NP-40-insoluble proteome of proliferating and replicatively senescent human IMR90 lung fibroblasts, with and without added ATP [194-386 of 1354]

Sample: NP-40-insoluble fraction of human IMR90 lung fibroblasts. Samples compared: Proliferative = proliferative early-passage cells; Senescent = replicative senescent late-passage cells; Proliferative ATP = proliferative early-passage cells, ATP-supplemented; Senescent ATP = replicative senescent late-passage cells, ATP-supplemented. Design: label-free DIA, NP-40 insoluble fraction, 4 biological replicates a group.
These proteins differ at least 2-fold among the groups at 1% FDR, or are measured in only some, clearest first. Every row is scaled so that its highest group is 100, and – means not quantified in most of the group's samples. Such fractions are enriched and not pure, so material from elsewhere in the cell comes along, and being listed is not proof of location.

gene	accession	description	Proliferative	Senescent	Proliferative ATP	Senescent ATP
DIAPH3	Q9NSV4	Protein diaphanous homolog 3	100	39	96	41
APOBEC3B	Q9UH17	DNA dC->dU-editing enzyme APOBEC-3B	100	41	86	30
PRDX5	P30044	Peroxiredoxin-5, mitochondrial	31	84	51	100
PCDHGB7	Q9Y5F8	Protocadherin gamma-B7	60	31	100	15
HSDL2	Q6YN16	Hydroxysteroid dehydrogenase-like protein 2	33	65	57	100
TK1	P04183	Thymidine kinase, cytosolic	79	36	100	41
FANCG	O15287	Fanconi anemia group G protein	84	32	100	24
INCENP	Q9NQS7	Inner centromere protein	91	33	100	35
POC1A	Q8NBT0	POC1 centriolar protein homolog A	100	20	100	50
CRMP1	Q14194	Dihydropyrimidinase-related protein 1	76	–	100	25
MCM3	P25205	DNA replication licensing factor MCM3	100	38	98	38
IVD	P26440	Isovaleryl-CoA dehydrogenase, mitochondrial	33	70	51	100
ME1	P48163	NADP-dependent malic enzyme	34	39	79	100
XYLT2	Q9H1B5	Xylosyltransferase 2	75	100	33	47
BCAM	P50895	Basal cell adhesion molecule	67	100	28	37
NDUFV2	P19404	NADH dehydrogenase [ubiquinone] flavoprotein 2, mitochondrial	52	100	23	45
NDUFB7	P17568	NADH dehydrogenase [ubiquinone] 1 beta subcomplex subunit 7	46	100	19	43
TPP1	O14773	Tripeptidyl-peptidase 1	36	77	46	100
KPNA2	P52292	Importin subunit alpha-1	80	39	100	53
OSBPL3	Q9H4L5	Oxysterol-binding protein-related protein 3	33	61	64	100
AK3	Q9UIJ7	GTP:AMP phosphotransferase AK3, mitochondrial	29	100	39	100
MT-ND4	P03905	NADH-ubiquinone oxidoreductase chain 4	58	100	21	46
TYMS	P04818	Thymidylate synthase	60	34	100	42
ROCK2	O75116	Rho-associated protein kinase 2	38	45	88	100
CLPB	Q9H078	Mitochondrial disaggregase	73	100	34	47
MGST3	O14880	Glutathione S-transferase 3, mitochondrial	49	100	28	63
NUSAP1	Q9BXS6	Nucleolar and spindle-associated protein 1	100	32	52	18
RPL12	P30050	Large ribosomal subunit protein uL11	86	100	36	37
LRPAP1	P30533	Alpha-2-macroglobulin receptor-associated protein	66	100	25	51
MLEC	Q14165	Malectin	72	100	28	47
DNASE1L1	P49184	Deoxyribonuclease-1-like 1	47	100	35	82
RPN2	P04844	Dolichyl-diphosphooligosaccharide--protein glycosyltransferase subunit 2	86	100	36	48
PPP1R13L	Q8WUF5	RelA-associated inhibitor	100	37	100	41
RRM2	P31350	Ribonucleoside-diphosphate reductase subunit M2	77	27	100	33
ALDH3B1	P43353	Aldehyde dehydrogenase family 3 member B1	44	100	40	91
ALDH2	P05091	Aldehyde dehydrogenase, mitochondrial	34	94	46	100
CDK1	P06493	Cyclin-dependent kinase 1	83	38	100	47
SLC25A20	O43772	Mitochondrial carnitine/acylcarnitine carrier protein	53	100	25	55
CSNK2A2	P19784	Casein kinase II subunit alpha'	94	100	32	33
SELENBP1	Q13228	Methanethiol oxidase	23	60	54	100
CKB	P12277	Creatine kinase B-type	40	100	45	95
SKA3	Q8IX90	Spindle and kinetochore-associated protein 3	89	31	100	32
RHEB	Q15382	GTP-binding protein Rheb	39	43	100	88
OAS3	Q9Y6K5	2'-5'-oligoadenylate synthase 3	100	51	89	40
MEST	Q5EB52	Mesoderm-specific transcript homolog protein	61	100	30	49
SLC7A14	Q8TBB6	Solute carrier family 7 member 14	99	–	100	28
UBA6	A0AVT1	Ubiquitin-like modifier-activating enzyme 6	37	42	79	100
NDUFS4	O43181	NADH dehydrogenase [ubiquinone] iron-sulfur protein 4, mitochondrial	56	100	23	41
HMGCS1	Q01581	Hydroxymethylglutaryl-CoA synthase, cytoplasmic	52	28	100	51
HSPA5	P11021	Endoplasmic reticulum chaperone BiP	77	100	31	50
POLD1	P28340	DNA polymerase delta catalytic subunit	100	41	95	43
MICU1	Q9BPX6	Calcium uptake protein 1, mitochondrial	69	100	39	52
GEN1	Q17RS7	Flap endonuclease GEN homolog 1	100	57	85	26
ANXA11	P50995	Annexin A11	25	30	80	100
VDAC3	Q9Y277	Non-selective voltage-gated ion channel VDAC3	69	100	20	46
FKBP3	Q00688	Peptidyl-prolyl cis-trans isomerase FKBP3	32	37	68	100
MT-CO1	P00395	Cytochrome c oxidase subunit 1	57	100	23	40
MMS22L	Q6ZRQ5	Protein MMS22-like	100	44	95	35
RCN1	Q15293	Reticulocalbin-1	28	52	64	100
SMC2	O95347	Structural maintenance of chromosomes protein 2	82	40	100	52
MMP2	P08253	72 kDa type IV collagenase	45	100	34	76
TIMELESS	Q9UNS1	Protein timeless homolog	97	43	100	36
PPP1R21	Q6ZMI0	Protein phosphatase 1 regulatory subunit 21	34	42	70	100
ATP6V1E1	P36543	V-type proton ATPase subunit E 1	34	44	65	100
NMT1	P30419	Glycylpeptide N-tetradecanoyltransferase 1	30	48	83	100
HMGB3	O15347	High mobility group protein B3	35	27	100	78
PACSIN2	Q9UNF0	Protein kinase C and casein kinase substrate in neurons protein 2	35	35	91	100
HOXA5	P20719	Homeobox protein Hox-A5	100	48	70	29
PLK1	P53350	Serine/threonine-protein kinase PLK1	100	41	91	37
SAR1A	Q9NR31	Small COPII coat GTPase SAR1A	35	49	80	100
PLEKHO2	Q8TD55	Pleckstrin homology domain-containing family O member 2	36	57	68	100
NDC80	O14777	Kinetochore protein NDC80 homolog	97	44	100	43
AXL	P30530	Tyrosine-protein kinase receptor UFO	100	45	87	39
NCAPD2	Q15021	Condensin complex subunit 1	96	42	100	45
KIF14	Q15058	Kinesin-like protein KIF14	100	47	90	41
PDIA3	P30101	Protein disulfide-isomerase A3	32	48	75	100
BASP1	P80723	Brain acid soluble protein 1	76	100	21	36
MRPL50	Q8N5N7	Large ribosomal subunit protein mL50	28	53	92	100
TP53I3	Q53FA7	Quinone oxidoreductase PIG3	42	100	30	89
YBX3	P16989	Y-box-binding protein 3	72	100	29	25
DDOST	P39656	Dolichyl-diphosphooligosaccharide--protein glycosyltransferase 48 kDa subunit	86	100	36	51
SRPX	P78539	Sushi repeat-containing protein SRPX	50	100	33	77
NAB2	Q15742	NGFI-A-binding protein 2	70	36	100	57
B3GNT9	Q6UX72	UDP-GlcNAc:betaGal beta-1,3-N-acetylglucosaminyltransferase 9	64	93	21	100
DYSF	O75923	Dysferlin	34	100	31	98
MPST	P25325	3-mercaptopyruvate sulfurtransferase	39	34	91	100
FDXR	P22570	NADPH:adrenodoxin oxidoreductase, mitochondrial	38	72	48	100
MAPRE3	Q9UPY8	Microtubule-associated protein RP/EB family member 3	29	31	54	100
NUF2	Q9BZD4	Kinetochore protein Nuf2	100	46	97	42
BUB1B	O60566	Mitotic checkpoint serine/threonine-protein kinase BUB1 beta	97	33	100	40
LIG1	P18858	DNA ligase 1	66	33	100	43
MKI67	P46013	Proliferation marker protein Ki-67	100	36	95	35
PXK	Q7Z7A4	PX domain-containing protein kinase-like protein	68	21	100	47
TPST1	O60507	Protein-tyrosine sulfotransferase 1	73	100	32	51
TSPYL5	Q86VY4	Testis-specific Y-encoded-like protein 5	100	43	79	37
PPWD1	Q96BP3	Peptidylprolyl isomerase domain and WD repeat-containing protein 1	49	24	100	75
RPS19	P39019	Small ribosomal subunit protein eS19	71	100	28	32
TMEM35A	Q53FP2	Novel acetylcholine receptor chaperone	37	100	26	67
COX4I1	P13073	Cytochrome c oxidase subunit 4 isoform 1, mitochondrial	55	100	19	49
GSTK1	Q9Y2Q3	Glutathione S-transferase kappa 1	35	64	59	100
PARP2	Q9UGN5	Poly [ADP-ribose] polymerase 2	100	42	91	36
SET	Q01105	Protein SET	100	98	–	25
MCU	Q8NE86	Calcium uniporter protein, mitochondrial	58	100	39	71
BAIAP2L1	Q9UHR4	BAR/IMD domain-containing adapter protein 2-like 1	33	85	42	100
F10	P00742	Coagulation factor X	31	100	24	78
ANLN	Q9NQW6	Anillin	92	36	100	38
EEF1D	P29692	Elongation factor 1-delta	36	38	86	100
ZBED1	O96006	E3 SUMO-protein ligase ZBED1	69	28	100	46
STAT1	P42224	Signal transducer and activator of transcription 1-alpha/beta	35	43	73	100
CSNK2A1	P68400	Casein kinase II subunit alpha	100	93	44	35
TNFRSF21	O75509	Tumor necrosis factor receptor superfamily member 21	17	100	28	74
SRI	P30626	Sorcin	28	31	83	100
PHF19	Q5T6S3	PHD finger protein 19	81	–	100	25
HAS2	Q92819	Hyaluronan synthase 2	100	47	92	40
PLOD3	O60568	Multifunctional procollagen lysine hydroxylase and glycosyltransferase LH3	84	100	36	49
NIPSNAP1	Q9BPW8	Protein NipSnap homolog 1	45	100	31	99
HMGCL	P35914	Hydroxymethylglutaryl-CoA lyase, mitochondrial	38	70	56	100
GALNT5	Q7Z7M9	Polypeptide N-acetylgalactosaminyltransferase 5	52	100	42	83
PSAP	P07602	Prosaposin	55	100	30	60
DHFR	P00374	Dihydrofolate reductase	47	25	100	51
IQGAP3	Q86VI3	Ras GTPase-activating-like protein IQGAP3	100	50	86	42
TMED9	Q9BVK6	Transmembrane emp24 domain-containing protein 9	75	100	24	47
MT-ND1	P03886	NADH-ubiquinone oxidoreductase chain 1	71	100	28	56
BCAT1	P54687	Branched-chain-amino-acid aminotransferase, cytosolic	37	43	100	90
UCKL1	Q9NWZ5	Uridine-cytidine kinase-like 1	42	41	100	94
RBL1	P28749	Retinoblastoma-like protein 1	100	45	97	38
SLC25A12	O75746	Electrogenic aspartate/glutamate antiporter SLC25A12, mitochondrial	64	100	32	53
FAM98B	Q52LJ0	Protein FAM98B	50	38	100	95
SPAG5	Q96R06	Sperm-associated antigen 5	95	42	100	39
SNRPF	P62306	Small nuclear ribonucleoprotein F	71	100	39	28
AKR1A1	P14550	Aldo-keto reductase family 1 member A1	36	47	76	100
HAT1	O14929	Histone acetyltransferase type B catalytic subunit	71	37	100	55
PCDHGB5	Q9Y5G0	Protocadherin gamma-B5	100	–	93	23
DESI1	Q6ICB0	Desumoylating isopeptidase 1	35	43	73	100
DDB1	Q16531	DNA damage-binding protein 1	100	85	49	41
KIF22	Q14807	Kinesin-like protein KIF22	87	33	100	32
MT-CO3	P00414	Cytochrome c oxidase subunit 3	71	100	26	52
HDGFL2	Q7Z4V5	Hepatoma-derived growth factor-related protein 2	100	83	32	22
PRC1	O43663	Protein regulator of cytokinesis 1	100	47	98	39
NDUFV3	P56181	NADH dehydrogenase [ubiquinone] flavoprotein 3, mitochondrial	59	100	24	52
LRRC17	Q8N6Y2	Leucine-rich repeat-containing protein 17	55	100	41	89
CZIB	Q9NWV4	CXXC motif containing zinc binding protein	35	40	100	97
GAMT	Q14353	Guanidinoacetate N-methyltransferase	27	38	62	100
AIFM1	O95831	Apoptosis-inducing factor 1, mitochondrial	69	100	29	49
QPRT	Q15274	Nicotinate-nucleotide pyrophosphorylase [carboxylating]	34	90	40	100
COL6A1	P12109	Collagen alpha-1(VI) chain	50	100	30	66
KARS1	Q15046	Lysine--tRNA ligase	44	38	100	92
NME6	A0A0C4DG91		36	54	94	100
EHBP1	Q8NDI1	EH domain-binding protein 1	39	58	69	100
NCAPH	Q15003	Condensin complex subunit 2	88	43	100	46
S100A13	Q99584	Protein S100-A13	35	100	15	30
TLK1	Q9UKI8	Serine/threonine-protein kinase tousled-like 1	34	31	100	93
TOMM40	O96008	Mitochondrial import receptor subunit TOM40 homolog	97	100	21	45
MOGS	Q13724	Mannosyl-oligosaccharide glucosidase	68	100	40	65
ETFB	P38117	Electron transfer flavoprotein subunit beta	40	74	54	100
SNRPD1	P62314	Small nuclear ribonucleoprotein Sm D1	100	91	41	33
CIP2A	Q8TCG1	Protein CIP2A	100	48	95	43
SOAT1	P35610	Sterol O-acyltransferase 1	77	100	36	48
NDUFC2	O95298	NADH dehydrogenase [ubiquinone] 1 subunit C2	49	100	23	44
DIPK2A	Q8NDZ4	Divergent protein kinase domain 2A	100	63	57	39
DHX8	Q14562	ATP-dependent RNA helicase DHX8	100	73	47	36
FAP	Q12884	Prolyl endopeptidase FAP	62	100	37	60
CDC20	Q12834	Cell division cycle protein 20 homolog	100	43	94	35
TMCO1	Q9UM00	Calcium load-activated calcium channel	80	100	35	50
NCOA5	Q9HCD5	Nuclear receptor coactivator 5	100	82	55	38
PKMYT1	Q99640	Membrane-associated tyrosine- and threonine-specific cdc2-inhibitory kinase	100	41	92	38
IKBKG	Q9Y6K9	NF-kappa-B essential modulator	80	100	39	51
NDUFV1	P49821	NADH dehydrogenase [ubiquinone] flavoprotein 1, mitochondrial	70	100	30	52
NDUFA11	Q86Y39	NADH dehydrogenase [ubiquinone] 1 alpha subcomplex subunit 11	56	100	22	46
UCHL1	P09936	Ubiquitin carboxyl-terminal hydrolase isozyme L1	30	43	54	100
HTRA1	Q92743	Serine protease HTRA1	52	100	39	81
NDUFS5	O43920	NADH dehydrogenase [ubiquinone] iron-sulfur protein 5	48	100	22	47
GAA	P10253	Lysosomal alpha-glucosidase	43	100	32	62
TMED4	Q7Z7H5	Transmembrane emp24 domain-containing protein 4	86	100	28	42
POLE	Q07864	DNA polymerase epsilon catalytic subunit A	95	40	100	49
HMGA2	F5H2A4	High mobility group AT-hook 2	32	100	17	70
DEK	P35659	Protein DEK	49	37	100	79
ZNF185	O15231	Zinc finger protein 185	99	46	100	44
POLA2	Q14181	DNA polymerase alpha subunit B	89	37	100	43
PON2	A0A0J9YXF2	Paraoxonase	31	55	64	100
MRPL49	Q13405	Large ribosomal subunit protein mL49	31	55	84	100
TMED3	Q9Y3Q3	Transmembrane emp24 domain-containing protein 3	63	100	28	46
TLE3	Q04726	Transducin-like enhancer protein 3	73	33	100	37
RPN1	P04843	Dolichyl-diphosphooligosaccharide--protein glycosyltransferase subunit 1	86	100	37	49
UBA1	P22314	Ubiquitin-like modifier-activating enzyme 1	39	52	89	100
THBS2	P35442	Thrombospondin-2	78	32	100	31
SQOR	Q9Y6N5	Sulfide:quinone oxidoreductase, mitochondrial	44	99	43	100
HMGB2	P26583	High mobility group protein B2	48	27	100	77
MEX3A	A1L020	RNA-binding protein MEX3A	100	41	88	38
NUDT15	Q9NV35	Nucleotide triphosphate diphosphatase NUDT15	43	34	100	71
WBP11	Q9Y2W2	WW domain-binding protein 11	100	71	39	31
ASS1	P00966	Argininosuccinate synthase	37	75	42	100
COX6C	P09669	Cytochrome c oxidase subunit 6C	39	100	16	58